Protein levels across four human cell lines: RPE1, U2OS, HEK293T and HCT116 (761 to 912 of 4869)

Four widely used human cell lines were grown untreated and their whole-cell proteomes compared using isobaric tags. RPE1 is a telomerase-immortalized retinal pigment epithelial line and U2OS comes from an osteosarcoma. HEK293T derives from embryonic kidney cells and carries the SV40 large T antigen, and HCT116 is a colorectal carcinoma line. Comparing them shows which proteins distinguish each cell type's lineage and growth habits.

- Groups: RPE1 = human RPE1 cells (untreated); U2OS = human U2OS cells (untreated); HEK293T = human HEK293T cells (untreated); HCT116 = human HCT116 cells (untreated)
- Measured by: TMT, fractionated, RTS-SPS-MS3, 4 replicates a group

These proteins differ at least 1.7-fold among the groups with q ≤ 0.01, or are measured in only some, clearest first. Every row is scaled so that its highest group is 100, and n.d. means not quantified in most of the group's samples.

- Anoctamin-10 (ANO10); RPE1 = 100, U2OS = 53, HEK293T = 37, HCT116 = 15
- CAP-Gly domain-containing linker protein 2 (CLIP2); RPE1 = 100, U2OS = 65, HEK293T = 16, HCT116 = 78
- Tapasin (TAPBP); RPE1 = 100, U2OS = 93, HEK293T = 14, HCT116 = 65
- SH3 domain-containing kinase-binding protein 1 (SH3KBP1); RPE1 = 100, U2OS = 71, HEK293T = 17, HCT116 = 89
- Centromere protein V (CENPV); RPE1 = 17, U2OS = 12, HEK293T = 100, HCT116 = 48
- Cysteine-rich protein 2 (CRIP2); RPE1 = 42, U2OS = 100, HEK293T = 9, HCT116 = 39
- Carnitine O-acetyltransferase (CRAT); RPE1 = 100, U2OS = 17, HEK293T = 41, HCT116 = 15
- Tetratricopeptide repeat protein 28 (TTC28); RPE1 = 49, U2OS = 28, HEK293T = 100, HCT116 = 10
- Septin-10 (SEPTIN10); RPE1 = 80, U2OS = 100, HEK293T = 15, HCT116 = 52
- Unconventional myosin-XVIIIa (MYO18A); RPE1 = 100, U2OS = 44, HEK293T = 17, HCT116 = 36
- 5'-AMP-activated protein kinase catalytic subunit alpha-2 (PRKAA2); RPE1 = 26, U2OS = 26, HEK293T = 100, HCT116 = 13
- Epithelial discoidin domain-containing receptor 1 (DDR1); RPE1 = 31, U2OS = 26, HEK293T = 12, HCT116 = 100
- Tumor protein p73 (TP73); RPE1 = 9, U2OS = 35, HEK293T = 100, HCT116 = 63
- Girdin (CCDC88A); RPE1 = 100, U2OS = 81, HEK293T = 57, HCT116 = 15
- Inverted formin-2 (INF2); RPE1 = 100, U2OS = 39, HEK293T = 16, HCT116 = 32
- Moesin (MSN); RPE1 = 100, U2OS = 59, HEK293T = 16, HCT116 = 24
- Polypyrimidine tract-binding protein 2 (PTBP2); RPE1 = 29, U2OS = 77, HEK293T = 100, HCT116 = 15
- PDZ and LIM domain protein 5 (PDLIM5); RPE1 = 100, U2OS = 17, HEK293T = 14, HCT116 = 32
- cGMP-specific 3',5'-cyclic phosphodiesterase (PDE5A); RPE1 = 100, U2OS = 24, HEK293T = 17, HCT116 = 12
- Slit homolog 3 protein (SLIT3); RPE1 = 88, U2OS = 21, HEK293T = 100, HCT116 = 11
- Tetraspanin-10 (TSPAN10); RPE1 = 100, U2OS = 28, HEK293T = 29, HCT116 = 11
- Glucose-6-phosphate 1-dehydrogenase (G6PD); RPE1 = 46, U2OS = 100, HEK293T = 15, HCT116 = 28
- DnaJ homolog subfamily B member 5 (DNAJB5); RPE1 = 28, U2OS = 100, HEK293T = 23, HCT116 = 11
- Short-chain dehydrogenase/reductase 3 (DHRS3); RPE1 = 100, U2OS = 13, HEK293T = 54, HCT116 = 90
- Ribonucleoside-diphosphate reductase subunit M2 B (RRM2B); RPE1 = 13, U2OS = 100, HEK293T = 21, HCT116 = 25
- 1-phosphatidylinositol 4,5-bisphosphate phosphodiesterase beta-4 (PLCB4); RPE1 = 100, U2OS = 11, HEK293T = 14, HCT116 = 17
- Zinc finger E-box-binding homeobox 2 (ZEB2); RPE1 = 100, U2OS = 13, HEK293T = 66, HCT116 = 9
- FHF complex subunit HOOK interacting protein 2A (FHIP2A); RPE1 = 100, U2OS = 19, HEK293T = 15, HCT116 = 30
- Retinol dehydrogenase 13 (RDH13); RPE1 = 40, U2OS = 15, HEK293T = 52, HCT116 = 100
- Calpain-2 catalytic subunit (CAPN2); RPE1 = 100, U2OS = 69, HEK293T = 17, HCT116 = 51
- Heat shock 70 kDa protein 1A (HSPA1A); RPE1 = 16, U2OS = 25, HEK293T = 100, HCT116 = 35
- Phosphatidylinositol 3,4,5-trisphosphate-dependent Rac exchanger 1 protein (PREX1); RPE1 = 70, U2OS = 100, HEK293T = 10, HCT116 = 22
- Histone deacetylase 4 (HDAC4); RPE1 = 79, U2OS = 14, HEK293T = 75, HCT116 = 100
- Alpha-N-acetylgalactosaminidase (NAGA); RPE1 = 61, U2OS = 100, HEK293T = 15, HCT116 = 34
- Maestro heat-like repeat-containing protein family member 1 (MROH1); RPE1 = 94, U2OS = 38, HEK293T = 14, HCT116 = 100
- Polycystin-2 (PKD2); RPE1 = 100, U2OS = 24, HEK293T = 15, HCT116 = 13
- Protein sidekick-2 (SDK2); RPE1 = 17, U2OS = 100, HEK293T = 84, HCT116 = 10
- Protocadherin Fat 4 (FAT4); RPE1 = 100, U2OS = 33, HEK293T = 18, HCT116 = 13
- Arylsulfatase A (ARSA); RPE1 = 97, U2OS = 100, HEK293T = 38, HCT116 = 11
- Telomerase protein component 1 (TEP1); RPE1 = 54, U2OS = 100, HEK293T = 14, HCT116 = 23
- UDP-N-acetylhexosamine pyrophosphorylase (UAP1); RPE1 = 100, U2OS = 60, HEK293T = 25, HCT116 = 17
- SEC14-like protein 2 (SEC14L2); RPE1 = 100, U2OS = 30, HEK293T = 13, HCT116 = 29
- Alpha-actinin-4 (ACTN4); RPE1 = 100, U2OS = 35, HEK293T = 17, HCT116 = 48
- 3-ketoacyl-CoA thiolase, mitochondrial (ACAA2); RPE1 = 52, U2OS = 100, HEK293T = 31, HCT116 = 10
- Shootin-1 (SHTN1); RPE1 = 30, U2OS = 17, HEK293T = 34, HCT116 = 100
- Long-chain fatty acid transport protein 1 (SLC27A1); RPE1 = 100, U2OS = 82, HEK293T = 10, HCT116 = 42
- Pleckstrin homology domain-containing family O member 2 (PLEKHO2); RPE1 = 79, U2OS = 100, HEK293T = 15, HCT116 = 31
- CYFIP-related Rac1 interactor A (CYRIA); RPE1 = 100, U2OS = 93, HEK293T = 6, HCT116 = 8
- Mixed lineage kinase domain-like protein (MLKL); RPE1 = 100, U2OS = 41, HEK293T = 11, HCT116 = 68
- Synaptojanin-2 (SYNJ2); RPE1 = 100, U2OS = 33, HEK293T = 15, HCT116 = 25
- ATP-dependent 6-phosphofructokinase, platelet type (PFKP); RPE1 = 100, U2OS = 25, HEK293T = 17, HCT116 = 90
- Transcription factor RelB (RELB); RPE1 = 50, U2OS = 100, HEK293T = 13, HCT116 = 51
- Interferon-induced transmembrane protein 3 (IFITM3); RPE1 = 49, U2OS = 37, HEK293T = 13, HCT116 = 100
- Apolipoprotein L2 (APOL2); RPE1 = 100, U2OS = 92, HEK293T = 25, HCT116 = 17
- Band 4.1-like protein 3 (EPB41L3); RPE1 = 40, U2OS = 100, HEK293T = 45, HCT116 = 17
- Ribosomal protein eL22-like (RPL22L1); RPE1 = 30, U2OS = 12, HEK293T = 12, HCT116 = 100
- Dystrophin (DMD); RPE1 = 100, U2OS = 30, HEK293T = 64, HCT116 = 14
- SLIT and NTRK-like protein 5 (SLITRK5); RPE1 = 30, U2OS = 10, HEK293T = 100, HCT116 = 8
- Zyxin (ZYX); RPE1 = 100, U2OS = 43, HEK293T = 16, HCT116 = 23
- Adhesion G protein-coupled receptor L2 (ADGRL2); RPE1 = 24, U2OS = 91, HEK293T = 100, HCT116 = 14
- Protein NDRG2 (NDRG2); RPE1 = 11, U2OS = 100, HEK293T = 81, HCT116 = 61
- Thioredoxin reductase 1, cytoplasmic (TXNRD1); RPE1 = 100, U2OS = 54, HEK293T = 18, HCT116 = 40
- Sterile alpha motif domain-containing protein 9 (SAMD9); RPE1 = 18, U2OS = 100, HEK293T = 17, HCT116 = 69
- [Pyruvate dehydrogenase (acetyl-transferring)] kinase isozyme 3, mitochondrial (PDK3); RPE1 = 15, U2OS = 35, HEK293T = 100, HCT116 = 38
- Zinc finger and BTB domain-containing protein 20 (ZBTB20); RPE1 = 72, U2OS = 90, HEK293T = 12, HCT116 = 100
- Glutaredoxin-1 (GLRX); RPE1 = 19, U2OS = 100, HEK293T = 12, HCT116 = 16
- PALM2-AKAP2 fusion protein (PALM2AKAP2); RPE1 = 84, U2OS = 100, HEK293T = 16, HCT116 = 23
- Aspartyl/asparaginyl beta-hydroxylase (ASPH); RPE1 = 100, U2OS = 51, HEK293T = 18, HCT116 = 53
- Dynamin-binding protein (DNMBP); RPE1 = 100, U2OS = 43, HEK293T = 17, HCT116 = 82
- Tyrosine-protein phosphatase non-receptor type 14 (PTPN14); RPE1 = 100, U2OS = 47, HEK293T = 21, HCT116 = 17
- Nuclear factor 1 C-type (NFIC); RPE1 = 100, U2OS = 93, HEK293T = 16, HCT116 = 86
- Rhotekin (RTKN); RPE1 = 17, U2OS = 15, HEK293T = 38, HCT116 = 100
- Tetraspanin-3 (TSPAN3); RPE1 = 41, U2OS = 11, HEK293T = 100, HCT116 = 29
- Sulfate transporter (SLC26A2); RPE1 = 100, U2OS = 29, HEK293T = 21, HCT116 = 15
- Syntaxin-1B (STX1B); RPE1 = 100, U2OS = 38, HEK293T = 12, HCT116 = 12
- Fas apoptotic inhibitory molecule 1 (FAIM); RPE1 = 26, U2OS = 13, HEK293T = 100, HCT116 = 35
- Disks large homolog 3 (DLG3); RPE1 = 55, U2OS = 14, HEK293T = 84, HCT116 = 100
- G-protein coupled receptor-associated sorting protein 2 (GPRASP2); RPE1 = 37, U2OS = 64, HEK293T = 100, HCT116 = 14
- Serine/threonine-protein kinase WNK2 (WNK2); RPE1 = 13, U2OS = 26, HEK293T = 100, HCT116 = 32
- Dedicator of cytokinesis protein 5 (DOCK5); RPE1 = 100, U2OS = 55, HEK293T = 19, HCT116 = 82
- Zinc finger protein 462 (ZNF462); RPE1 = 70, U2OS = 100, HEK293T = 14, HCT116 = 69
- Signal transducer and activator of transcription 2 (STAT2); RPE1 = 100, U2OS = 53, HEK293T = 18, HCT116 = 25
- Retinol-binding protein 1 (RBP1); RPE1 = 17, U2OS = 92, HEK293T = 14, HCT116 = 100
- Neuronal-specific septin-3 (SEPTIN3); RPE1 = 13, U2OS = 68, HEK293T = 100, HCT116 = 66
- Atypical kinase COQ8A, mitochondrial (COQ8A); RPE1 = 13, U2OS = 25, HEK293T = 100, HCT116 = 38
- Plexin-B2 (PLXNB2); RPE1 = 84, U2OS = 100, HEK293T = 19, HCT116 = 59
- Sestrin-2 (SESN2); RPE1 = 16, U2OS = 37, HEK293T = 100, HCT116 = 22
- Nesprin-1 (SYNE1); RPE1 = 100, U2OS = 42, HEK293T = 25, HCT116 = 16
- Optineurin (OPTN); RPE1 = 100, U2OS = 55, HEK293T = 16, HCT116 = 15
- Metalloproteinase inhibitor 2 (TIMP2); RPE1 = 100, U2OS = 50, HEK293T = 12, HCT116 = 30
- WW domain-containing transcription regulator protein 1 (WWTR1); RPE1 = 100, U2OS = 37, HEK293T = 10, HCT116 = 21
- Argininosuccinate lyase (ASL); RPE1 = 100, U2OS = 71, HEK293T = 17, HCT116 = 81
- Inactive ubiquitin thioesterase OTULINL (OTULINL); RPE1 = 11, U2OS = 100, HEK293T = 67, HCT116 = 89
- Uridine phosphorylase 1 (UPP1); RPE1 = 55, U2OS = 100, HEK293T = 13, HCT116 = 22
- Voltage-dependent calcium channel subunit alpha-2/delta-1 (CACNA2D1); RPE1 = 100, U2OS = 42, HEK293T = 20, HCT116 = 15
- Lysophosphatidic acid receptor 1 (LPAR1); RPE1 = 100, U2OS = 5, HEK293T = 5, HCT116 = 6
- Mitochondrial enolase superfamily member 1 (ENOSF1); RPE1 = 27, U2OS = 14, HEK293T = 32, HCT116 = 100
- Cytoskeleton-associated protein 4 (CKAP4); RPE1 = 100, U2OS = 48, HEK293T = 19, HCT116 = 24
- Tripartite motif-containing protein 5 (TRIM5); RPE1 = 99, U2OS = 100, HEK293T = 18, HCT116 = 47
- STE20/SPS1-related proline-alanine-rich protein kinase (STK39); RPE1 = 49, U2OS = 17, HEK293T = 19, HCT116 = 100
- Transcriptional regulator ATRX (ATRX); RPE1 = 96, U2OS = 18, HEK293T = 96, HCT116 = 100
- Ras-related protein Rab-27A (RAB27A); RPE1 = 100, U2OS = 54, HEK293T = 15, HCT116 = 18
- PTB domain-containing engulfment adapter protein 1 (GULP1); RPE1 = 100, U2OS = 10, HEK293T = 17, HCT116 = 43
- Myosin light polypeptide 6 (MYL6); RPE1 = 100, U2OS = 47, HEK293T = 17, HCT116 = 25
- Putative pre-mRNA-splicing factor ATP-dependent RNA helicase DHX32 (DHX32); RPE1 = 66, U2OS = 35, HEK293T = 15, HCT116 = 100
- Kelch-like protein 26 (KLHL26); RPE1 = 64, U2OS = 10, HEK293T = 62, HCT116 = 100
- Supervillin (SVIL); RPE1 = 100, U2OS = 70, HEK293T = 16, HCT116 = 46
- Rho GTPase-activating protein SYDE1 (SYDE1); RPE1 = 100, U2OS = 47, HEK293T = 33, HCT116 = 14
- 1,4-alpha-glucan-branching enzyme (GBE1); RPE1 = 100, U2OS = 42, HEK293T = 19, HCT116 = 24
- WD repeat-containing protein 1 (WDR1); RPE1 = 100, U2OS = 44, HEK293T = 18, HCT116 = 40
- Kinesin-like protein KIFC3 (KIFC3); RPE1 = 100, U2OS = 57, HEK293T = 13, HCT116 = 41
- Retinoic acid-induced protein 1 (RAI1); RPE1 = 80, U2OS = 17, HEK293T = 77, HCT116 = 100
- Talin-1 (TLN1); RPE1 = 100, U2OS = 56, HEK293T = 21, HCT116 = 20
- Carboxymethylenebutenolidase homolog (CMBL); RPE1 = 19, U2OS = 45, HEK293T = 43, HCT116 = 100
- Angiomotin-like protein 2 (AMOTL2); RPE1 = 100, U2OS = 67, HEK293T = 18, HCT116 = 57
- Transducin-like enhancer protein 4 (TLE4); RPE1 = 39, U2OS = 22, HEK293T = 100, HCT116 = 17
- Receptor tyrosine-protein kinase erbB-2 (ERBB2); RPE1 = 100, U2OS = 17, HEK293T = 16, HCT116 = 51
- MHC class I polypeptide-related sequence A (MICA); RPE1 = 38, U2OS = 32, HEK293T = 13, HCT116 = 100
- Tubulin beta-4A chain (TUBB4A); RPE1 = 11, U2OS = 60, HEK293T = 71, HCT116 = 100
- 1-acyl-sn-glycerol-3-phosphate acyltransferase epsilon (AGPAT5); RPE1 = 28, U2OS = 23, HEK293T = 18, HCT116 = 100
- PDZ and LIM domain protein 1 (PDLIM1); RPE1 = 100, U2OS = 15, HEK293T = 55, HCT116 = 44
- Coactosin-like protein (COTL1); RPE1 = 100, U2OS = 84, HEK293T = 16, HCT116 = 62
- Coxsackievirus and adenovirus receptor (CXADR); RPE1 = 16, U2OS = 77, HEK293T = 100, HCT116 = 59
- IQ calmodulin-binding motif-containing protein 1 (IQCB1); RPE1 = 28, U2OS = 37, HEK293T = 100, HCT116 = 15
- Alpha-parvin (PARVA); RPE1 = 100, U2OS = 63, HEK293T = 18, HCT116 = 30
- Ezrin (EZR); RPE1 = 55, U2OS = 37, HEK293T = 16, HCT116 = 100
- Anion exchange protein 2 (SLC4A2); RPE1 = 100, U2OS = 18, HEK293T = 83, HCT116 = 72
- Homeobox protein Hox-B8 (HOXB8); RPE1 = 8, U2OS = 27, HEK293T = 45, HCT116 = 100
- CD70 antigen (CD70); RPE1 = 19, U2OS = 100, HEK293T = 5, HCT116 = 6
- MTOR-associated protein MEAK7 (MEAK7); RPE1 = 100, U2OS = 59, HEK293T = 28, HCT116 = 16
- DBF4-type zinc finger-containing protein 2 (ZDBF2); RPE1 = 57, U2OS = 90, HEK293T = 100, HCT116 = 13
- Low-density lipoprotein receptor-related protein 10 (LRP10); RPE1 = 100, U2OS = 30, HEK293T = 13, HCT116 = 18
- Acyl-coenzyme A thioesterase 11 (ACOT11); RPE1 = 18, U2OS = 32, HEK293T = 12, HCT116 = 100
- Protein Shroom3 (SHROOM3); RPE1 = 100, U2OS = 22, HEK293T = 15, HCT116 = 29
- Spermatid perinuclear RNA-binding protein (STRBP); RPE1 = 19, U2OS = 50, HEK293T = 100, HCT116 = 49
- PABIR family member 2 (PABIR2); RPE1 = 14, U2OS = 11, HEK293T = 26, HCT116 = 100
- Cytoplasmic dynein 2 intermediate chain 1 (DYNC2I1); RPE1 = 37, U2OS = 13, HEK293T = 100, HCT116 = 15
- DCC-interacting protein 13-beta (APPL2); RPE1 = 100, U2OS = 29, HEK293T = 19, HCT116 = 19
- Semaphorin-3C (SEMA3C); RPE1 = 100, U2OS = 65, HEK293T = 16, HCT116 = 26
- E3 ubiquitin-protein ligase DTX3L (DTX3L); RPE1 = 70, U2OS = 100, HEK293T = 15, HCT116 = 28
- Tetratricopeptide repeat protein 19, mitochondrial (TTC19); RPE1 = 50, U2OS = 16, HEK293T = 85, HCT116 = 100
- Nuclear factor of activated T-cells, cytoplasmic 2 (NFATC2); RPE1 = 32, U2OS = 95, HEK293T = 10, HCT116 = 100
- Zinc finger protein 579 (ZNF579); RPE1 = 100, U2OS = 61, HEK293T = 84, HCT116 = 12
- Bromodomain-containing protein 3 (BRD3); RPE1 = 89, U2OS = 56, HEK293T = 100, HCT116 = 14
- Double-strand break repair protein MRE11 (MRE11); RPE1 = 55, U2OS = 53, HEK293T = 100, HCT116 = 17
- Hexokinase-1 (HK1); RPE1 = 100, U2OS = 70, HEK293T = 31, HCT116 = 20
- Ubiquitin-associated and SH3 domain-containing protein A (UBASH3A); RPE1 = 100, U2OS = 45, HEK293T = 14, HCT116 = 36
- Huntingtin (HTT); RPE1 = 76, U2OS = 53, HEK293T = 100, HCT116 = 18
- Cystathionine gamma-lyase (CTH); RPE1 = 17, U2OS = 80, HEK293T = 100, HCT116 = 54
- Fibroblast growth factor receptor 4 (FGFR4); RPE1 = 10, U2OS = 64, HEK293T = 33, HCT116 = 100
- Cingulin (CGN); RPE1 = 17, U2OS = 87, HEK293T = 68, HCT116 = 100
- DNA-dependent metalloprotease SPRTN (SPRTN); RPE1 = 15, U2OS = 26, HEK293T = 100, HCT116 = 24